**Protein levels in cucumber seedling explants during adventitious rooting, with and without ethylene**

Five-day-old cucumber seedlings had their primary roots cut off. The remaining explants, made up of hypocotyl and cotyledons, were kept in distilled water or in 0.5 µM Ethrel, a compound that releases the plant hormone ethylene, and were sampled at 0, 12, 24 and 48 hours. In this system the first 12 hours are when adventitious roots are induced, 12 to 24 hours is when they form, and 24 to 48 hours is when they elongate. Whole explants were pooled for protein extraction.

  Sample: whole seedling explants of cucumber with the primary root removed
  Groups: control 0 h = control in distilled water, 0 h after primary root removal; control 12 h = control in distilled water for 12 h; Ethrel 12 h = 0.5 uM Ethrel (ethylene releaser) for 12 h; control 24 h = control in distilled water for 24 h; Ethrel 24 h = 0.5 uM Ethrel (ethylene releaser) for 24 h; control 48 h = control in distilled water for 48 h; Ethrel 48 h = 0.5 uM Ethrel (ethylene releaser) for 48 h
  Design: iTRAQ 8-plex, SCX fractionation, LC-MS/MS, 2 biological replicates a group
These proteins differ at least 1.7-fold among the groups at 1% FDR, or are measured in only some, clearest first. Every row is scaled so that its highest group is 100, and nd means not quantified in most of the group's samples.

| Gene name | Protein id | Protein | control 0 h | control 12 h | Ethrel 12 h | control 24 h | Ethrel 24 h | control 48 h | Ethrel 48 h |
| --- | --- | --- | --- | --- | --- | --- | --- | --- | --- |
| Csa_6G448740 | A0A0A0KKC3 | Threonine dehydratase | 20 | 23 | 27 | 34 | 31 | 100 | 72 |
| Csa_3G076580 | A0A0A0L6A5 | Plastid-lipid associated protein | 37 | 41 | 47 | 58 | 53 | 100 | 96 |
| Csa_4G622740 | A0A0A0KZF1 | Cytochrome P450 | 35 | 39 | 37 | 51 | 45 | 74 | 100 |
| Csa_7G073730 | A0A0A0K6L3 | DYW domain-containing protein | 96 | 67 | 55 | 59 | 33 | 54 | 100 |
| Csa_5G099500 | A0A0A0KJJ0 | Bifunctional inhibitor/plant lipid transfer protein/seed storage helical domain-containing protein | 43 | 50 | 50 | 60 | 64 | 100 | 81 |
| Csa_7G343850 | A0A0A0K6S6 | Pectinesterase | 45 | 43 | 89 | 62 | 52 | 95 | 100 |
| Csa_4G031000 | A0A0A0KWH2 | inositol-3-phosphate synthase | 46 | 62 | 79 | 95 | 100 | 96 | 90 |
| Csa_4G553660 | A0A0A0L3Z5 | rRNA biogenesis protein RRP5 | 52 | 60 | 100 | 47 | 43 | 58 | 54 |
| Csa_5G457770 | A0A0A0KTT0 | Aspartokinase | 51 | 100 | 64 | 60 | 35 | 38 | 59 |
| Csa_1G676602 | A0A0A0M0U7 | Bet v I/Major latex protein domain-containing protein | 47 | 45 | 44 | 56 | 55 | 100 | 81 |
| Csa_6G312590 | A0A0A0KG80 | Bet v I/Major latex protein domain-containing protein | 42 | 53 | 52 | 59 | 51 | 100 | 99 |
| LOX2 | M4Y0Z5 | Lipoxygenase | 46 | 53 | 63 | 83 | 82 | 100 | 89 |
| Csa_5G576810 | A0A0A0KRQ0 | Uncharacterized protein | 47 | 67 | 61 | 100 | 76 | 74 | 92 |
| Csa_4G288610 | A0A0A0L1W4 | Lipoxygenase domain-containing protein | 48 | 59 | 60 | 78 | 82 | 100 | 94 |
| Csa_4G025060 | A0A0A0KUE5 | Uncharacterized protein | 49 | 54 | 47 | 55 | 51 | 75 | 100 |
| Csa_6G357030 | A0A0A0KGQ9 | 1,4-alpha-glucan-branching enzyme 1, chloroplastic/amyloplastic | 56 | 51 | 53 | 56 | 60 | 100 | 78 |
| Csa_2G372690 | A0A0A0LLV0 | PB1 domain-containing protein | 86 | 100 | 97 | 76 | 69 | 43 | 71 |
| Csa_1G023600 | A0A0A0LPS9 | CRM domain-containing protein | 100 | 82 | 66 | 55 | 47 | 50 | 55 |
| Csa_4G638340 | A0A0A0KZN7 | Protochlorophyllide reductase, chloroplastic | 100 | 71 | 59 | 68 | 68 | 51 | 52 |
| Csa_3G078820 | A0A0A0L7P7 | Bifunctional inhibitor/plant lipid transfer protein/seed storage helical domain-containing protein | 78 | 100 | 60 | 62 | 50 | 47 | 49 |
| Csa_5G146950 | A0A0A0KNM0 | Granule-bound starch synthase | 56 | 68 | 70 | 72 | 74 | 99 | 100 |
| Q42705 | Q42705 | Lipoxygenase | 50 | 60 | 65 | 93 | 100 | 78 | 82 |
| Csa_4G622850 | A0A0A0L4I7 | Protein FLX-like 1 | 60 | 100 | 57 | 64 | 50 | 52 | 70 |
| Csa_4G288070 | A0A0A0L1W1 | Lipoxygenase domain-containing protein | 100 | 96 | 67 | 86 | 76 | 55 | 55 |
| Csa_3G080340 | A0A0A0L7Q2 | Bifunctional inhibitor/plant lipid transfer protein/seed storage helical domain-containing protein | 87 | 100 | 67 | 77 | 82 | 51 | 67 |
| Csa_1G002660 | A0A0A0LRX0 | Aspartyl aminopeptidase | 52 | 56 | 61 | 74 | 77 | 100 | 89 |
| Csa_4G288080 | A0A0A0L0L3 | Lipoxygenase domain-containing protein | 100 | 89 | 73 | 87 | 80 | 54 | 57 |
| Csa_2G408340 | A0A0A0LN01 | Uncharacterized protein | 100 | 86 | 62 | 71 | 79 | 61 | 57 |
| Csa_3G149940 | A0A0A0L7Q1 | ATP-dependent (S)-NAD(P)H-hydrate dehydratase | 100 | 96 | 69 | 71 | 66 | 57 | 66 |

Many of the most variable proteins rise steadily over time in both the water and Ethrel explants and are highest at 48 h. These include threonine dehydratase, LOX2 and a lipoxygenase-domain protein (Csa_4G288610), Bet v I/major latex-type proteins and granule-bound starch synthase, which fits a response to wounding and to the onset of rooting rather than to ethylene alone. Other lipoxygenase-domain proteins, such as Csa_4G288070 and Csa_4G288080, and protochlorophyllide reductase are instead highest at 0 h and decline. The samples are whole explants, so shifts may partly reflect changing tissue makeup as new roots emerge, and iTRAQ tends to compress differences between samples.